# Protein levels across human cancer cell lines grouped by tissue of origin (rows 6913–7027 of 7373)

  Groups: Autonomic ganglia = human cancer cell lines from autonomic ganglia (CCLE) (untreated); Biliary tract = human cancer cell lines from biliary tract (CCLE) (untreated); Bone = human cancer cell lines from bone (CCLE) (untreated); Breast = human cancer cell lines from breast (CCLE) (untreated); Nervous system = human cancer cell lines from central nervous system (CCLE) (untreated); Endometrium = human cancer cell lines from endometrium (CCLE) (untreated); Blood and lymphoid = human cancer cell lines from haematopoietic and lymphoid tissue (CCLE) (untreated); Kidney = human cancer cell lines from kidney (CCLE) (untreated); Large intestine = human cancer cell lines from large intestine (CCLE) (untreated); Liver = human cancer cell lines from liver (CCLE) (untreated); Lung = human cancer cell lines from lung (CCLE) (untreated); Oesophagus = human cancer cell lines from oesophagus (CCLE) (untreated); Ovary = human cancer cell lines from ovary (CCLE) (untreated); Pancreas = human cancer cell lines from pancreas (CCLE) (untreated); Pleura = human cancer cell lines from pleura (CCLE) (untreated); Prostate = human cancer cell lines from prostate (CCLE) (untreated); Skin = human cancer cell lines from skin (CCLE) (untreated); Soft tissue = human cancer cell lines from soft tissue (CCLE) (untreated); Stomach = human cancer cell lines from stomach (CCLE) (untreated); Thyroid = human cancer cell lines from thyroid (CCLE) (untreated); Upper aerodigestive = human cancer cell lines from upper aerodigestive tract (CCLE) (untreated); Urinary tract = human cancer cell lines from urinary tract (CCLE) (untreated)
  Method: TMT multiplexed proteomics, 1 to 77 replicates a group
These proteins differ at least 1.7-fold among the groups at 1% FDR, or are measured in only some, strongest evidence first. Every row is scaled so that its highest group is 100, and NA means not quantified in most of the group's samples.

gene	description	Autonomic ganglia	Biliary tract	Bone	Breast	Nervous system	Endometrium	Blood and lymphoid	Kidney	Large intestine	Liver	Lung	Oesophagus	Ovary	Pancreas	Pleura	Prostate	Skin	Soft tissue	Stomach	Thyroid	Upper aerodigestive	Urinary tract
TBC1D1	TBC1 domain family member 1	42	63	48	85	58	66	100	63	64	62	57	54	74	58	69	65	76	59	75	80	56	67
NEMP1	Nuclear envelope integral membrane protein 1	69	71	67	54	75	70	47	67	62	72	70	62	66	63	58	74	57	100	55	51	65	78
ROMO1	Reactive oxygen species modulator 1	98	80	78	59	76	75	49	62	58	68	74	68	74	81	77	59	79	73	51	60	100	79
ACTR1A	Alpha-centractin	84	94	56	70	72	60	71	100	62	68	67	48	66	59	81	57	68	80	63	76	57	69
PCIF1	mRNA (2'-O-methyladenosine-N(6)-)-methyltransferase	54	68	73	80	68	60	100	72	79	78	72	59	67	80	49	72	75	61	88	95	66	69
TMF1	TATA element modulatory factor	56	45	47	61	84	78	50	54	58	50	55	61	64	65	54	100	62	58	60	47	58	69
BMP2K	BMP-2-inducible protein kinase	40	85	50	66	70	74	77	96	71	63	62	55	79	64	100	62	65	60	65	72	63	91
STAT3	Signal transducer and activator of transcription 3	60	83	42	96	89	55	67	88	56	76	76	52	67	77	87	46	70	77	64	100	66	56
CIP2A	Protein CIP2A	53	58	62	66	75	61	86	97	64	64	68	62	77	60	71	50	89	100	52	92	59	82
KMT2B	Histone-lysine N-methyltransferase 2B	65	74	97	80	71	50	90	52	72	100	72	82	76	89	52	71	69	93	77	80	65	84
CRYBG3	Very large A-kinase anchor protein	60	58	40	63	71	46	60	56	66	58	61	100	49	62	88	80	68	46	85	82	78	91
LMO4	LIM domain transcription factor LMO4	66	NA	100	74	95	76	69	47	50	69	52	57	82	56	42	66	59	95	55	44	64	78
IFIH1	Interferon-induced helicase C domain-containing protein 1	NA	NA	39	92	75	48	80	100	71	51	66	64	74	74	95	70	74	68	71	73	94	73
ACBD3	Golgi resident protein GCP60	100	65	64	81	80	63	59	89	72	76	69	66	67	84	61	80	71	68	73	56	67	59
TLE4	Transducin-like enhancer protein 4	76	100	44	67	63	51	51	48	46	57	51	47	60	43	57	53	50	71	45	87	50	64
MNT	Max-binding protein MNT	49	43	75	50	43	60	70	45	63	53	54	58	50	60	42	100	54	54	59	46	58	62
RBM15	RNA-binding protein 15	84	82	100	75	69	90	88	62	72	69	82	88	77	69	54	82	67	85	74	60	97	82
HSD17B12	Very-long-chain 3-oxoacyl-CoA reductase	47	100	75	67	97	77	63	78	100	81	78	78	79	99	75	51	82	73	78	92	100	63
MEPCE	7SK snRNA methylphosphate capping enzyme	79	69	100	68	75	68	96	62	79	69	77	81	78	75	51	93	74	59	73	53	74	69
CLPP	ATP-dependent Clp protease proteolytic subunit, mitochondrial	68	64	65	73	60	96	89	49	71	67	71	69	70	65	50	100	69	69	51	42	62	64
EDNRB	Endothelin receptor type B	NA	100	50	NA	NA	NA	NA	NA	NA	NA	NA	NA	NA	NA	78	NA	NA	NA	NA	73	NA	NA
ALKBH8	tRNA (carboxymethyluridine(34)-5-O)-methyltransferase ALKBH8	NA	NA	46	51	55	79	84	67	78	69	69	57	58	NA	100	NA	76	60	61	NA	53	NA
TMEM127	Transmembrane protein 127	54	88	NA	79	80	NA	NA	NA	58	60	65	75	NA	100	60	68	70	NA	NA	59	81	52
BRF1	Transcription factor IIIB 90 kDa subunit	43	NA	71	83	57	67	84	51	76	64	77	66	69	74	100	72	69	84	68	58	68	69
RPL5	Large ribosomal subunit protein uL18	42	74	77	68	69	58	78	89	71	71	68	59	70	75	88	57	73	84	87	100	78	72
C2CD3	C2 domain-containing protein 3	NA	71	91	NA	90	92	100	74	NA	NA	NA	91	NA	NA	45	NA	NA	96	90	85	NA	NA
HTT	Huntingtin	63	53	54	72	74	52	78	85	68	64	73	52	72	58	100	60	77	77	80	74	58	60
DDX21	Nucleolar RNA helicase 2	73	85	53	57	44	84	71	54	67	77	68	69	76	60	75	66	58	83	78	45	100	59
MAPK10	Mitogen-activated protein kinase 10	NA	82	40	84	71	51	86	100	67	64	64	49	62	49	92	55	60	47	75	61	52	55
SLC25A46	Mitochondrial outer membrane protein SLC25A46	61	83	57	68	100	52	57	69	73	57	62	60	89	95	90	57	79	82	72	91	90	85
USP32	Ubiquitin carboxyl-terminal hydrolase 32	NA	NA	55	66	81	71	69	77	64	65	70	50	65	62	100	44	80	75	70	91	56	64
CCDC150	Coiled-coil domain-containing protein 150	100	NA	68	58	65	68	95	69	65	63	60	62	50	59	68	57	67	55	66	73	66	58
RTCB	RNA-splicing ligase RtcB homolog	95	46	97	76	79	89	100	80	81	80	86	83	83	76	82	87	84	79	81	85	74	85
HELLS	Lymphoid-specific helicase	59	71	74	63	72	100	91	67	81	86	72	99	80	85	49	56	60	100	76	45	99	67
PPP1R7	Protein phosphatase 1 regulatory subunit 7	82	48	77	72	71	68	79	76	92	63	72	53	67	66	100	82	57	70	83	69	52	64
NDUFAF1	Complex I intermediate-associated protein 30, mitochondrial	66	67	54	60	64	75	52	54	61	69	61	100	69	72	56	77	54	59	61	74	86	59
PCYOX1L	Prenylcysteine oxidase 1-like	57	91	41	71	100	59	81	61	67	46	70	60	59	77	64	85	63	100	52	67	64	65
ANKRD11	Ankyrin repeat domain-containing protein 11	68	61	89	68	69	79	72	54	76	76	70	100	68	78	43	52	67	74	67	47	65	87
MTDH	Protein LYRIC	47	41	54	63	65	54	65	70	55	58	58	64	62	61	84	81	75	58	73	76	100	73
PRIM1	DNA primase small subunit	48	NA	91	61	66	66	100	59	77	73	77	79	62	63	56	70	73	88	70	75	60	69
ZNF507	Zinc finger protein 507	77	47	94	60	56	89	100	42	57	67	74	91	72	67	47	78	68	62	70	39	56	57
MGAT2	Alpha-1,6-mannosyl-glycoprotein 2-beta-N-acetylglucosaminyltransferase	48	81	63	60	83	51	59	54	60	72	72	65	69	85	82	64	60	85	53	96	100	62
PBLD	Phenazine biosynthesis-like domain-containing protein	58	NA	62	77	60	58	76	78	100	68	62	50	61	65	42	94	57	64	77	55	52	64
EYA3	Protein phosphatase EYA3	56	NA	65	71	52	75	90	65	71	60	62	72	71	63	84	100	62	88	74	80	87	76
TBCC	Tubulin-specific chaperone C	94	54	100	97	66	79	87	72	74	73	81	66	68	69	67	90	76	89	65	76	49	74
SMCHD1	Structural maintenance of chromosomes flexible hinge domain-containing protein 1	65	71	94	78	86	75	100	50	78	81	89	87	96	74	77	93	74	100	76	99	91	92
CALCOCO1	Calcium-binding and coiled-coil domain-containing protein 1	90	50	64	82	71	53	100	79	90	63	80	58	78	92	90	91	64	91	92	67	64	79
PHB2	Prohibitin-2	100	93	48	62	64	55	48	61	65	66	65	56	71	72	87	48	62	74	59	60	75	56
GMPS	GMP synthase [glutamine-hydrolyzing]	76	71	67	73	57	71	100	68	71	60	69	77	67	68	76	63	68	81	68	81	58	82
ANAPC10	Anaphase-promoting complex subunit 10	100	57	92	54	62	76	62	60	54	69	67	84	70	63	49	74	64	79	60	52	72	73
MTMR9	Myotubularin-related protein 9	NA	NA	54	62	77	60	66	100	62	51	61	50	55	57	57	57	88	67	65	57	46	59
CPSF1	Cleavage and polyadenylation specificity factor subunit 1	56	100	75	75	75	86	78	60	74	87	78	84	87	82	73	67	70	95	76	72	89	74
SPG21	Maspardin	73	100	58	79	97	71	67	80	80	67	69	69	63	78	90	57	100	75	99	72	82	79
SAAL1	Protein SAAL1	46	81	61	60	64	66	85	66	67	65	72	59	66	71	67	70	88	75	66	100	57	66
UBL5	Ubiquitin-like protein 5	100	43	75	73	70	77	82	55	64	72	69	76	78	72	68	84	73	77	59	63	67	74
E4F1	Transcription factor E4F1	NA	42	100	71	51	86	91	55	65	70	66	NA	60	57	68	NA	68	76	NA	59	76	61
TMEM161A	Transmembrane protein 161A	54	99	77	72	74	76	48	55	58	66	65	60	78	78	56	50	72	85	68	50	100	67
RAMAC	RNA guanine-N7 methyltransferase activating subunit	93	51	72	69	62	77	100	64	71	66	73	69	68	70	65	86	78	70	69	49	67	71
DVL1	Segment polarity protein dishevelled homolog DVL-1	NA	NA	100	41	57	NA	NA	54	54	56	48	47	49	NA	68	61	41	NA	NA	64	58	NA
EIF3L	Eukaryotic translation initiation factor 3 subunit L	51	84	62	72	94	58	66	94	75	78	74	79	74	83	88	59	79	88	84	100	80	69
C9JYP6		NA	NA	100	62	NA	NA	75	42	NA	NA	NA	70	61	58	NA	69	NA	82	64	53	NA	NA
RPL36A	Large ribosomal subunit protein eL42	56	56	85	65	69	46	88	100	71	65	69	62	61	69	85	53	84	76	81	96	95	67
THAP12	52 kDa repressor of the inhibitor of the protein kinase	56	69	82	82	75	79	95	61	81	80	89	87	95	77	70	60	68	86	93	94	71	100
FAHD2A	Oxaloacetate tautomerase FAHD2A, mitochondrial	52	82	84	63	65	58	98	52	62	57	65	51	53	62	94	57	100	68	58	56	70	51
MYD88	Myeloid differentiation primary response protein MyD88	64	56	52	88	63	65	98	73	82	59	57	58	45	66	87	68	75	47	74	100	58	61
FBXL12	F-box/LRR-repeat protein 12	NA	NA	45	62	65	58	87	75	69	78	64	75	68	63	NA	NA	69	78	78	100	76	63
KARS1	Lysine--tRNA ligase	86	87	71	68	51	63	82	81	75	72	76	90	62	67	100	52	64	78	70	82	71	66
FAM133A	Protein FAM133A	40	NA	92	72	63	69	100	75	89	83	81	64	68	70	92	84	83	72	97	55	57	62
ERCC8	DNA excision repair protein ERCC-8	83	82	86	65	54	82	79	NA	75	84	81	72	70	100	78	57	59	97	60	48	81	73
SFT2D3	Vesicle transport protein SFT2C	NA	57	61	60	83	64	45	75	86	70	64	62	66	69	NA	71	60	100	85	65	54	47
ATP6V0C	V-type proton ATPase 16 kDa proteolipid subunit c	NA	88	64	67	80	52	53	74	64	53	61	49	62	77	100	58	70	48	53	48	72	52
GON4L	GON-4-like protein	95	70	100	82	61	84	82	54	72	84	79	88	82	73	47	83	75	78	78	55	90	88
GNL3	Guanine nucleotide-binding protein-like 3	95	100	78	61	56	75	78	63	69	85	77	88	78	60	96	84	95	75	78	78	81	64
AXIN1	Axin-1	60	NA	62	68	54	92	68	77	97	59	67	69	69	69	66	72	65	69	100	56	66	72
DENND6A	Protein DENND6A	47	NA	55	69	100	61	68	69	75	57	74	78	76	77	65	55	84	58	82	96	68	64
SPICE1	Spindle and centriole-associated protein 1	83	NA	90	78	65	70	96	74	77	59	75	87	86	81	46	68	72	70	76	64	78	100
ATP5MF-PTCD1	Pentatricopeptide repeat-containing protein 1, mitochondrial	66	100	62	58	66	62	54	58	73	78	71	66	60	66	64	82	72	70	63	84	62	60
SOS1	Son of sevenless homolog 1	58	65	60	61	61	50	68	81	60	66	58	52	59	63	100	48	60	54	76	66	44	44
VCP	Transitional endoplasmic reticulum ATPase	74	54	100	79	91	78	76	75	59	66	75	80	65	73	80	87	68	85	69	89	73	80
C9orf85	Uncharacterized protein C9orf85	100	NA	NA	NA	NA	NA	NA	NA	NA	NA	NA	NA	NA	86	NA	NA	NA	72	NA	57	NA	NA
CNOT2	CCR4-NOT transcription complex subunit 2	69	100	88	77	56	76	92	69	73	72	73	68	69	72	66	69	65	89	69	54	63	73
NDUFV1	NADH dehydrogenase [ubiquinone] flavoprotein 1, mitochondrial	89	77	100	65	71	74	53	57	71	75	70	88	74	69	85	81	72	67	59	62	95	62
TRAK2	Trafficking kinesin-binding protein 2	NA	NA	100	NA	92	58	50	NA	55	56	72	NA	63	NA	45	62	NA	58	53	46	NA	NA
MRPS33	Small ribosomal subunit protein mS33	57	91	63	57	51	50	44	63	67	68	60	57	66	67	68	73	64	63	57	91	100	53
MEF2A	Myocyte-specific enhancer factor 2A	52	NA	64	NA	56	67	100	NA	63	46	61	42	73	73	53	58	73	68	59	61	58	56
TOR2A	Torsin-2A	NA	NA	84	86	47	76	95	54	89	70	NA	78	54	73	54	63	55	44	NA	NA	100	66
CDC16	Cell division cycle protein 16 homolog	62	73	65	64	82	50	71	77	78	78	67	68	69	76	100	58	88	81	77	86	84	76
RHOC	Rho-related GTP-binding protein RhoC	80	86	68	85	97	75	84	92	66	66	68	56	75	71	97	63	82	66	75	100	83	82
JMY	Junction-mediating and -regulatory protein	NA	47	62	69	63	64	74	46	82	55	68	67	73	54	75	47	65	50	62	100	58	42
ZER1	Protein zer-1 homolog	NA	43	44	98	87	49	58	68	69	63	NA	NA	87	NA	100	89	72	63	91	NA	90	NA
HADHB	Trifunctional enzyme subunit beta, mitochondrial	82	94	76	59	56	65	55	70	64	73	69	61	61	83	100	79	84	82	48	50	74	61
ELP3	Elongator complex protein 3	60	57	84	68	67	58	93	81	77	74	72	61	64	63	100	51	82	72	86	53	59	56
SEPTIN2	Septin-2	100	69	53	57	65	54	49	84	46	55	51	50	60	54	64	47	57	68	57	62	42	53
C2CD2L	Phospholipid transfer protein C2CD2L	NA	NA	71	70	74	66	59	56	78	58	70	43	85	72	85	100	77	53	80	73	52	77
NCOR2	Nuclear receptor corepressor 2	84	65	97	72	71	62	54	82	56	54	55	98	67	79	58	100	69	77	77	60	65	73
SRF	Serum response factor	NA	NA	63	83	52	65	100	91	69	54	56	76	53	66	50	49	56	59	59	63	59	62
EMC10	ER membrane protein complex subunit 10	100	69	78	80	83	77	57	53	62	56	75	96	70	74	47	81	74	61	58	67	95	81
ZBTB1	Zinc finger and BTB domain-containing protein 1	70	NA	82	58	58	72	78	44	65	72	72	84	75	63	58	100	63	63	83	54	82	76
XRCC4	DNA repair protein XRCC4	71	100	51	58	65	83	73	82	72	55	62	74	63	80	67	51	66	58	65	55	67	86
DAD1	Dolichyl-diphosphooligosaccharide--protein glycosyltransferase subunit DAD1	49	75	65	78	88	70	57	73	85	93	72	64	76	76	95	54	77	90	71	100	65	78
VPS33B	Vacuolar protein sorting-associated protein 33B	51	63	51	69	71	62	74	76	76	67	69	60	62	60	85	60	82	70	70	100	60	47
UTP3	Something about silencing protein 10	43	100	57	49	55	63	48	53	67	68	61	74	65	56	99	49	67	71	69	68	72	60
DPP8	Dipeptidyl peptidase 8	89	NA	45	67	70	60	95	98	65	63	74	59	57	70	88	64	77	58	65	100	65	57
PDCD11	Protein RRP5 homolog	46	100	51	48	53	61	54	56	63	69	63	61	66	59	77	49	61	79	62	56	61	46
IQSEC1	IQ motif and SEC7 domain-containing protein 1	62	42	58	69	54	50	70	49	60	50	52	53	55	44	92	100	60	61	52	76	45	43
FBXO11	F-box only protein 11	100	75	76	65	68	87	59	57	60	66	70	84	85	69	93	73	69	81	55	65	72	77
HYOU1	Hypoxia up-regulated protein 1	51	47	67	69	80	100	62	48	70	80	71	60	63	78	53	87	72	83	72	45	68	75
NDUFS1	NADH-ubiquinone oxidoreductase 75 kDa subunit, mitochondrial	86	100	79	61	71	73	51	57	67	67	63	83	68	67	77	89	70	67	60	56	85	55
PRR11	Proline-rich protein 11	100	95	85	71	87	61	76	49	48	88	82	66	95	94	78	50	87	76	54	52	82	81
MTFR1	Mitochondrial fission regulator 1	100	70	86	67	43	71	52	58	54	59	65	69	50	89	56	80	56	51	50	47	95	66
PAFAH2	Platelet-activating factor acetylhydrolase 2, cytoplasmic	NA	100	42	71	64	66	47	57	66	55	66	46	56	65	51	49	63	50	67	54	67	50
MIS12	Protein MIS12 homolog	79	93	89	75	75	89	92	66	69	77	77	85	76	68	48	100	65	68	69	83	80	83
BSDC1	BSD domain-containing protein 1	78	48	80	98	71	76	89	97	83	74	70	74	71	76	64	100	62	67	85	50	64	67
ECHDC1	Ethylmalonyl-CoA decarboxylase	86	95	91	52	77	73	87	99	100	97	71	64	49	76	87	44	89	81	66	97	65	79
SETD1A	Histone-lysine N-methyltransferase SETD1A	70	88	100	59	63	80	66	52	57	60	65	81	64	64	58	75	61	67	60	51	76	82